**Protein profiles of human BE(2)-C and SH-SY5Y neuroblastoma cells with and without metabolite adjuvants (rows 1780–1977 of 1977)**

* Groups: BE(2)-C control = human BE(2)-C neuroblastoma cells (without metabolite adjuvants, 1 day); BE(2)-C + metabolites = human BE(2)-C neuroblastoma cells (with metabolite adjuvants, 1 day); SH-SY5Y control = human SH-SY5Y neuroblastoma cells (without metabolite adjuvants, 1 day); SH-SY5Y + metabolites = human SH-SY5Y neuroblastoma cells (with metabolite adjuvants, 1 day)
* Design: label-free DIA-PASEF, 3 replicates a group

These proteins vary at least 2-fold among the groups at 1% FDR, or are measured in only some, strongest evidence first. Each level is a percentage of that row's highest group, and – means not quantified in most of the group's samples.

| symbol | protein id | protein | BE(2)-C control | BE(2)-C + metabolites | SH-SY5Y control | SH-SY5Y + metabolites |
| --- | --- | --- | --- | --- | --- | --- |
| DEPTOR | Q8TB45 | DEP domain-containing mTOR-interacting protein | 96 | 100 | 49 | 37 |
| TIMM8B | Q9Y5J9 | Mitochondrial import inner membrane translocase subunit Tim8 B | 100 | 100 | 80 | 45 |
| DYNLL1 | P63167 | Dynein light chain 1, cytoplasmic | 59 | 55 | 100 | 46 |
| PPP2R5A | Q15172 | Serine/threonine-protein phosphatase 2A 56 kDa regulatory subunit alpha isoform | 81 | 100 | 48 | 59 |
| UBL7 | Q96S82 | Ubiquitin-like protein 7 | 51 | 50 | 100 | 72 |
| TMEM147 | Q9BVK8 | BOS complex subunit TMEM147 | 100 | 96 | 49 | 46 |
| GFER | P55789 | FAD-linked sulfhydryl oxidase ALR | 100 | 87 | 50 | 47 |
| TM2D3 | Q9BRN9 | TM2 domain-containing protein 3 | 100 | 95 | 47 | 88 |
| MTRF1L | Q9UGC7 | Peptide chain release factor 1-like, mitochondrial | 90 | 100 | 52 | 42 |
| NDEL1 | Q9GZM8 | Nuclear distribution protein nudE-like 1 | 64 | 48 | 85 | 100 |
| CASTOR2 | A6NHX0 | Cytosolic arginine sensor for mTORC1 subunit 2 | 44 | 47 | 64 | 100 |
| MKRN1 | Q9UHC7 | E3 ubiquitin-protein ligase makorin-1 | 49 | 51 | 100 | 84 |
| RAB6B | Q9NRW1 | Ras-related protein Rab-6B | 84 | 45 | 100 | 94 |
| FAM117B | Q6P1L5 | Protein FAM117B | 47 | 50 | 94 | 100 |
| PEX19 | P40855 | Peroxisomal biogenesis factor 19 | 46 | 39 | 100 | 62 |
| DHRS7B | Q6IAN0 | Dehydrogenase/reductase SDR family member 7B | 50 | 47 | 91 | 100 |
| RFXANK | O14593 | DNA-binding protein RFXANK | 38 | 40 | 100 | 88 |
| TECPR1 | Q7Z6L1 | Tectonin beta-propeller repeat-containing protein 1 | 40 | 66 | 96 | 100 |
| REPIN1 | Q9BWE0 | DNA-binding protein REPIN1 | 81 | 100 | 48 | 66 |
| CSNK1G1 | Q9HCP0 | Casein kinase I isoform gamma-1 | 39 | 42 | 100 | 79 |
| BRSK1 | Q8TDC3 | Serine/threonine-protein kinase BRSK1 | 40 | 37 | 82 | 100 |
| RBCK1 | Q9BYM8 | RanBP-type and C3HC4-type zinc finger-containing protein 1 | 40 | 40 | 80 | 100 |
| SESN3 | P58005 | Sestrin-3 | 77 | 100 | 42 | 62 |
| FAM171A2 | A8MVW0 | Protein FAM171A2 | 62 | 49 | 100 | 100 |
| SRCIN1 | Q9C0H9 | SRC kinase signaling inhibitor 1 | 44 | 55 | 100 | 97 |
| LMBRD2 | Q68DH5 | G-protein coupled receptor-associated protein LMBRD2 | 100 | 100 | 49 | 59 |
| ING1 | Q9UK53 | Inhibitor of growth protein 1 | 39 | 59 | 100 | 88 |
| EBF2 | Q9HAK2 | Transcription factor COE2 | 42 | 36 | 54 | 100 |
| CEP76 | Q8TAP6 | Centrosomal protein of 76 kDa | 43 | 41 | 75 | 100 |
| SLC25A52 | Q3SY17 | Mitochondrial nicotinamide adenine dinucleotide transporter SLC25A52 | 100 | 87 | 39 | 55 |
| SFXN2 | Q96NB2 | Sideroflexin-2 | 66 | 50 | 100 | 93 |
| TOX | O94900 | Thymocyte selection-associated high mobility group box protein TOX | 89 | 100 | 57 | 38 |
| SHARPIN | Q9H0F6 | Sharpin | 35 | 39 | 78 | 100 |
| ALKBH8 | Q96BT7 | tRNA (carboxymethyluridine(34)-5-O)-methyltransferase ALKBH8 | 87 | 100 | 45 | 45 |
| C7orf25 | Q9BPX7 | UPF0415 protein C7orf25 | 46 | 50 | 91 | 100 |
| SLC25A33 | Q9BSK2 | Solute carrier family 25 member 33 | 100 | 99 | 45 | 58 |
| WRAP73 | Q9P2S5 | WD repeat-containing protein WRAP73 | 44 | 40 | 89 | 100 |
| IDS | P22304 | Iduronate 2-sulfatase | 81 | 100 | 38 | 59 |
| NHERF2 | Q15599 | Na(+)/H(+) exchange regulatory cofactor NHE-RF2 | 49 | 45 | 94 | 100 |
| STAM2 | O75886 | Signal transducing adapter molecule 2 | 55 | 50 | 95 | 100 |
| CDR2 | Q01850 | Cerebellar degeneration-related protein 2 | 95 | 100 | 44 | 51 |
| PDZRN3 | Q9UPQ7 | E3 ubiquitin-protein ligase PDZRN3 | 41 | 48 | 96 | 100 |
| TSTD1 | Q8NFU3 | Thiosulfate:glutathione sulfurtransferase | – | – | 100 | 40 |
| FBXO44 | Q9H4M3 | F-box only protein 44 | 58 | 35 | 100 | 87 |
| RHPN2 | Q8IUC4 | Rhophilin-2 | 97 | 100 | 39 | 66 |
| PTRH1 | Q86Y79 | Peptidyl-tRNA hydrolase | 100 | 91 | 49 | 55 |
| ZNF423 | Q2M1K9 | Zinc finger protein 423 | 43 | 34 | 62 | 100 |
| DR1 | Q01658 | Protein Dr1 | 45 | 45 | 100 | 69 |
| CSNK1G3 | Q9Y6M4 | Casein kinase I isoform gamma-3 | 83 | 100 | 44 | 62 |
| PTRHD1 | Q6GMV3 | Putative peptidyl-tRNA hydrolase PTRHD1 | 47 | 52 | 100 | 51 |
| SOS2 | Q07890 | Son of sevenless homolog 2 | 50 | 49 | 100 | 90 |
| ZNF16 | P17020 | Zinc finger protein 16 | 59 | 47 | 95 | 100 |
| MAFG | O15525 | Transcription factor MafG | 51 | 47 | 100 | 92 |
| EDRF1 | Q3B7T1 | Erythroid differentiation-related factor 1 | 50 | 66 | 84 | 100 |
| UBE2C | O00762 | Ubiquitin-conjugating enzyme E2 C | 85 | 100 | 57 | 46 |
| KIF3C | O14782 | Kinesin-like protein KIF3C | 47 | 38 | 86 | 100 |
| PRR11 | Q96HE9 | Proline-rich protein 11 | 95 | 100 | 50 | 75 |
| SLC9A6 | Q92581 | Sodium/hydrogen exchanger 6 | 87 | 100 | 56 | 47 |
| SEZ6L | Q9BYH1 | Seizure 6-like protein | 39 | 62 | 73 | 100 |
| NPTN | Q9Y639 | Neuroplastin | 100 | 96 | 44 | 68 |
| BUB1 | O43683 | Mitotic checkpoint serine/threonine-protein kinase BUB1 | 51 | 51 | 38 | 100 |
| APOBEC3F | Q8IUX4 | DNA dC->dU-editing enzyme APOBEC-3F | 82 | 100 | 37 | 46 |
| LZTS1 | Q9Y250 | Leucine zipper putative tumor suppressor 1 | 100 | 89 | 42 | 47 |
| B4GALT4 | O60513 | Beta-1,4-galactosyltransferase 4 | 48 | 53 | 100 | 86 |
| MAPKAPK3 | Q16644 | MAP kinase-activated protein kinase 3 | 52 | 36 | 100 | 68 |
| ADCK1 | Q86TW2 | AarF domain-containing protein kinase 1 | 100 | 86 | 67 | 47 |
| CHMP5 | Q9NZZ3 | Charged multivesicular body protein 5 | 45 | 50 | 100 | 55 |
| CYB5B | O43169 | Cytochrome b5 type B | 100 | 97 | 68 | 48 |
| CTSV | O60911 | Cathepsin L2 | 47 | – | 34 | 100 |
| FEM1B | Q9UK73 | Protein fem-1 homolog B | 89 | 100 | 48 | 74 |
| CDKN1B | P46527 | Cyclin-dependent kinase inhibitor 1B | 43 | 71 | 100 | 68 |
| DIABLO | Q9NR28 | Diablo IAP-binding mitochondrial protein | 59 | 55 | 100 | 42 |
| AP1G2 | O75843 | AP-1 complex subunit gamma-like 2 | 43 | 44 | 85 | 100 |
| VPS37C | A5D8V6 | Vacuolar protein sorting-associated protein 37C | – | – | 100 | 44 |
| THEM4 | Q5T1C6 | Acyl-coenzyme A thioesterase THEM4 | 57 | 47 | 100 | 77 |
| TSR3 | Q9UJK0 | 18S rRNA aminocarboxypropyltransferase | 88 | 100 | 41 | 61 |
| KIF13A | Q9H1H9 | Kinesin-like protein KIF13A | 42 | 38 | 86 | 100 |
| PIP4P1 | Q86T03 | Type 1 phosphatidylinositol 4,5-bisphosphate 4-phosphatase | 77 | 100 | 43 | 62 |
| DCTPP1 | Q9H773 | dCTP pyrophosphatase 1 | 100 | 81 | 99 | 44 |
| FZD2 | Q14332 | Frizzled-2 | 52 | 49 | 90 | 100 |
| TRMT13 | Q9NUP7 | tRNA:m(4)X modification enzyme TRM13 homolog | 66 | 100 | 43 | 47 |
| SLC12A5 | Q9H2X9 | Solute carrier family 12 member 5 | 100 | 90 | 36 | 53 |
| RTEL1 | Q9NZ71 | Regulator of telomere elongation helicase 1 | 87 | 100 | 42 | 89 |
| SCRN2 | Q96FV2 | Secernin-2 | 49 | 53 | 88 | 100 |
| FAM118A | Q9NWS6 | Protein FAM118A | 100 | 82 | 47 | 40 |
| MBD4 | O95243 | Methyl-CpG-binding domain protein 4 | 100 | 88 | 44 | 66 |
| LYRM2 | Q9NU23 | LYR motif-containing protein 2 | 100 | 81 | 100 | 47 |
| AGRN | O00468 | Agrin | 45 | 64 | 100 | 97 |
| ATP11A | P98196 | Phospholipid-transporting ATPase IH | 100 | 92 | 36 | 50 |
| FGD4 | Q96M96 | FYVE, RhoGEF and PH domain-containing protein 4 | 100 | 84 | 60 | 47 |
| CC2D1B | Q5T0F9 | Coiled-coil and C2 domain-containing protein 1B | 50 | 48 | 98 | 100 |
| LRR1 | Q96L50 | Leucine-rich repeat protein 1 | 89 | 100 | 36 | 53 |
| KLHDC3 | Q9BQ90 | Kelch domain-containing protein 3 | 80 | 70 | 37 | 100 |
| PDE3A | Q14432 | cGMP-inhibited 3',5'-cyclic phosphodiesterase 3A | 36 | 38 | 100 | 72 |
| SNX15 | Q9NRS6 | Sorting nexin-15 | 50 | 61 | 81 | 100 |
| CTSH | P09668 | Pro-cathepsin H | 45 | 45 | 88 | 100 |
| FXN | Q16595 | Frataxin, mitochondrial | 100 | 97 | 75 | 50 |
| FBXL19 | Q6PCT2 | F-box/LRR-repeat protein 19 | 45 | 54 | 100 | 97 |
| CDK19 | Q9BWU1 | Cyclin-dependent kinase 19 | 57 | 42 | 100 | 79 |
| SLC39A11 | Q8N1S5 | Zinc transporter ZIP11 | 72 | 47 | 100 | 100 |
| SLIT3 | O75094 | Slit homolog 3 protein | 91 | 100 | 44 | 62 |
| GMIP | Q9P107 | GEM-interacting protein | 54 | 44 | 97 | 100 |
| PALM3 | A6NDB9 | Paralemmin-3 | 53 | 38 | 100 | 60 |
| SLBP | Q14493 | Histone RNA hairpin-binding protein | 48 | 65 | 58 | 100 |
| WDR62 | O43379 | WD repeat-containing protein 62 | 100 | 92 | 48 | 38 |
| COA3 | Q9Y2R0 | Cytochrome c oxidase assembly factor 3 homolog, mitochondrial | 75 | 74 | 100 | 46 |
| ELF2 | Q15723 | ETS-related transcription factor Elf-2 | 50 | 49 | 92 | 100 |
| ING4 | Q9UNL4 | Inhibitor of growth protein 4 | 48 | 43 | 58 | 100 |
| INPP5A | Q14642 | Inositol polyphosphate-5-phosphatase A | 63 | 45 | 66 | 100 |
| KRT18 | P05783 | Keratin, type I cytoskeletal 18 | 45 | – | – | 100 |
| MGAT1 | P26572 | Alpha-1,3-mannosyl-glycoprotein 2-beta-N-acetylglucosaminyltransferase | 74 | 70 | 47 | 100 |
| HDDC3 | Q8N4P3 | Guanosine-3',5'-bis(diphosphate) 3'-pyrophosphohydrolase MESH1 | 100 | 82 | 51 | 50 |
| PKMYT1 | Q99640 | Membrane-associated tyrosine- and threonine-specific cdc2-inhibitory kinase | 100 | 100 | 48 | 52 |
| EOLA2 | Q96DE9 | Protein EOLA2 | 92 | 100 | 41 | 43 |
| AP5M1 | Q9H0R1 | AP-5 complex subunit mu-1 | 44 | 58 | 97 | 100 |
| PIGM | Q9H3S5 | GPI alpha-1,4-mannosyltransferase I, catalytic subunit | 59 | 38 | 74 | 100 |
| WDR45 | Q9Y484 | WD repeat domain phosphoinositide-interacting protein 4 | 50 | 60 | 100 | 82 |
| COX6C | P09669 | Cytochrome c oxidase subunit 6C | 100 | 94 | 70 | 50 |
| STYX | Q8WUJ0 | Serine/threonine/tyrosine-interacting protein | 74 | 42 | 50 | 100 |
| ITPKC | Q96DU7 | Inositol-trisphosphate 3-kinase C | 44 | 48 | 83 | 100 |
| PHLDA1 | Q8WV24 | Pleckstrin homology-like domain family A member 1 | 95 | 100 | 42 | 41 |
| RALBP1 | Q15311 | RalA-binding protein 1 | 48 | 60 | 90 | 100 |
| PPT2 | Q9UMR5 | Lysosomal thioesterase PPT2 | 90 | 100 | 48 | 55 |
| THSD7A | Q9UPZ6 | Thrombospondin type-1 domain-containing protein 7A | 100 | 82 | 49 | 50 |
| MIS12 | Q9H081 | Protein MIS12 homolog | 48 | 54 | 94 | 100 |
| GSTA4 | O15217 | Glutathione S-transferase A4 | 49 | 71 | 100 | 89 |
| ARID3A | Q99856 | AT-rich interactive domain-containing protein 3A | 100 | 90 | 56 | 46 |
| CEBPB | P17676 | CCAAT/enhancer-binding protein beta | 100 | 77 | 48 | 91 |
| ZNF317 | Q96PQ6 | Zinc finger protein 317 | 42 | 52 | 100 | 90 |
| PDCD5 | O14737 | Programmed cell death protein 5 | 100 | 95 | 93 | 42 |
| GTF3C6 | Q969F1 | General transcription factor 3C polypeptide 6 | 100 | 68 | 41 | 83 |
| PROCR | Q9UNN8 | Endothelial protein C receptor | 96 | 100 | 40 | 57 |
| COMMD7 | Q86VX2 | COMM domain-containing protein 7 | 57 | 46 | 73 | 100 |
| MAPK10 | P53779 | Mitogen-activated protein kinase 10 | 47 | 43 | 100 | 68 |
| GPC4 | O75487 | Glypican-4 | 48 | 49 | 56 | 100 |
| ENOSF1 | Q7L5Y1 | Mitochondrial enolase superfamily member 1 | 100 | 99 | 49 | 54 |
| ALMS1 | Q8TCU4 | Centrosome-associated protein ALMS1 | 50 | 40 | 55 | 100 |
| SNRK | Q9NRH2 | SNF-related serine/threonine-protein kinase | 45 | 44 | 96 | 100 |
| LONRF2 | Q1L5Z9 | LON peptidase N-terminal domain and RING finger protein 2 | 100 | 97 | 46 | 46 |
| DENND10 | Q8TCE6 | DENN domain-containing protein 10 | 49 | 65 | 69 | 100 |
| BORCS7 | Q96B45 | BLOC-1-related complex subunit 7 | 41 | 73 | 100 | 81 |
| RALGAPA2 | Q2PPJ7 | Ral GTPase-activating protein subunit alpha-2 | 47 | 54 | 87 | 100 |
| PARP4 | Q9UKK3 | Protein mono-ADP-ribosyltransferase PARP4 | 45 | 59 | 100 | 96 |
| CLUAP1 | Q96AJ1 | Clusterin-associated protein 1 | 46 | 46 | 100 | 68 |
| FANCE | Q9HB96 | Fanconi anemia group E protein | 65 | 44 | 89 | 100 |
| CDC20 | Q12834 | Cell division cycle protein 20 homolog | 73 | 100 | 48 | 93 |
| GPRASP2 | Q96D09 | G-protein coupled receptor-associated sorting protein 2 | 46 | 44 | 77 | 100 |
| HINT2 | Q9BX68 | Adenosine 5'-monophosphoramidase HINT2 | 86 | 81 | 100 | 49 |
| KDM5C | P41229 | Lysine-specific demethylase 5C | 47 | 52 | 76 | 100 |
| XYLT1 | Q86Y38 | Xylosyltransferase 1 | – | – | 42 | 100 |
| JPT1 | Q9UK76 | Jupiter microtubule associated homolog 1 | 74 | 71 | 100 | 41 |
| JUNB | P17275 | Transcription factor JunB | 76 | 49 | 75 | 100 |
| WDTC1 | Q8N5D0 | WD and tetratricopeptide repeats protein 1 | – | 43 | 46 | 100 |
| GALNT16 | Q8N428 | Polypeptide N-acetylgalactosaminyltransferase 16 | 63 | 50 | 95 | 100 |
| DNAJB5 | O75953 | DnaJ homolog subfamily B member 5 | 96 | 95 | 41 | 100 |
| ZNRF2 | Q8NHG8 | E3 ubiquitin-protein ligase ZNRF2 | 53 | 47 | 100 | 54 |
| ACVR1 | Q04771 | Activin receptor type-1 | 46 | 59 | 87 | 100 |
| PRUNE2 | Q8WUY3 | Protein prune homolog 2 | 96 | 100 | 49 | 77 |
| DDX12P | Q92771 | Putative ATP-dependent DNA helicase DDX12 | 100 | 90 | 45 | 47 |
| SCLT1 | Q96NL6 | Sodium channel and clathrin linker 1 | 100 | 84 | 44 | 60 |
| NOCT | Q9UK39 | Nocturnin | 100 | 74 | 49 | 48 |
| HGH1 | Q9BTY7 | Protein HGH1 homolog | 54 | 50 | 100 | 70 |
| DENND6A | Q8IWF6 | Protein DENND6A | 54 | 50 | 100 | 98 |
| LIN9 | Q5TKA1 | Protein lin-9 homolog | 53 | 47 | 60 | 100 |
| RGN | Q15493 | Regucalcin | 54 | 60 | 42 | 100 |
| SERPINB9 | P50453 | Serpin B9 | 59 | 45 | 100 | 68 |
| CMC2 | Q9NRP2 | COX assembly mitochondrial protein 2 homolog | 100 | 82 | 74 | 43 |
| CENATAC | Q86UT8 | Centrosomal AT-AC splicing factor | 87 | 100 | 58 | 46 |
| HEXD | Q8WVB3 | Hexosaminidase D | 48 | 51 | 90 | 100 |
| FBXO9 | Q9UK97 | F-box only protein 9 | 100 | 93 | 44 | 80 |
| GALNT6 | Q8NCL4 | Polypeptide N-acetylgalactosaminyltransferase 6 | 47 | 52 | 83 | 100 |
| WDR54 | Q9H977 | WD repeat-containing protein 54 | 48 | 54 | 100 | 73 |
| MTFR1 | Q15390 | Mitochondrial fission regulator 1 | 90 | 100 | 45 | 49 |
| TSHZ3 | Q63HK5 | Teashirt homolog 3 | – | 47 | 100 | 82 |
| VRK3 | Q8IV63 | Serine/threonine-protein kinase VRK3 | 50 | 59 | 100 | 95 |
| ADAMTS4 | O75173 | A disintegrin and metalloproteinase with thrombospondin motifs 4 | – | – | 47 | 100 |
| LGALS7 | P47929 | Galectin-7 | 78 | 100 | 55 | 48 |
| PLEKHM2 | Q8IWE5 | Pleckstrin homology domain-containing family M member 2 | 51 | 49 | 62 | 100 |
| NDUFB6 | O95139 | NADH dehydrogenase [ubiquinone] 1 beta subcomplex subunit 6 | 97 | 100 | 48 | 71 |
| TVP23B | Q9NYZ1 | Golgi apparatus membrane protein TVP23 homolog B | 49 | 62 | 63 | 100 |
| MVK | Q03426 | Mevalonate kinase | 48 | 53 | 100 | 83 |
| HELZ2 | Q9BYK8 | 3'-5' exoribonuclease HELZ2 | 52 | 48 | 89 | 100 |
| STARD3NL | O95772 | STARD3 N-terminal-like protein | 60 | 71 | 50 | 100 |
| ZNF672 | Q499Z4 | Zinc finger protein 672 | 50 | 67 | 75 | 100 |
| CCDC174 | Q6PII3 | Coiled-coil domain-containing protein 174 | 55 | 49 | 100 | 88 |
| ZNF691 | Q5VV52 | Zinc finger protein 691 | 50 | 66 | 100 | 91 |
| ABHD5 | Q8WTS1 | 1-acylglycerol-3-phosphate O-acyltransferase ABHD5 | 53 | 50 | 79 | 100 |
| ASF1B | Q9NVP2 | Histone chaperone ASF1B | 49 | 50 | 56 | 100 |
| ICAM1 | P05362 | Intercellular adhesion molecule 1 | – | – | 67 | 100 |
| AMT | P48728 | Aminomethyltransferase, mitochondrial | – | – | 100 | 73 |
| BCHE | P06276 | Cholinesterase | 82 | 100 | – | – |
| DLK1 | P80370 | Protein delta homolog 1 | 94 | 100 | – | – |
| IGF2 | P01344 | Insulin-like growth factor 2 | 100 | 82 | – | – |
| DUSP23 | Q9BVJ7 | Dual specificity protein phosphatase 23 | – | – | 87 | 100 |
| LRRC4B | Q9NT99 | Leucine-rich repeat-containing protein 4B | – | – | 86 | 100 |
| PPIC | P45877 | Peptidyl-prolyl cis-trans isomerase C | – | – | 82 | 100 |
| MAOB | P27338 | Amine oxidase [flavin-containing] B | – | – | 100 | 93 |
| CRIP1 | P50238 | Cysteine-rich protein 1 | 96 | 100 | – | – |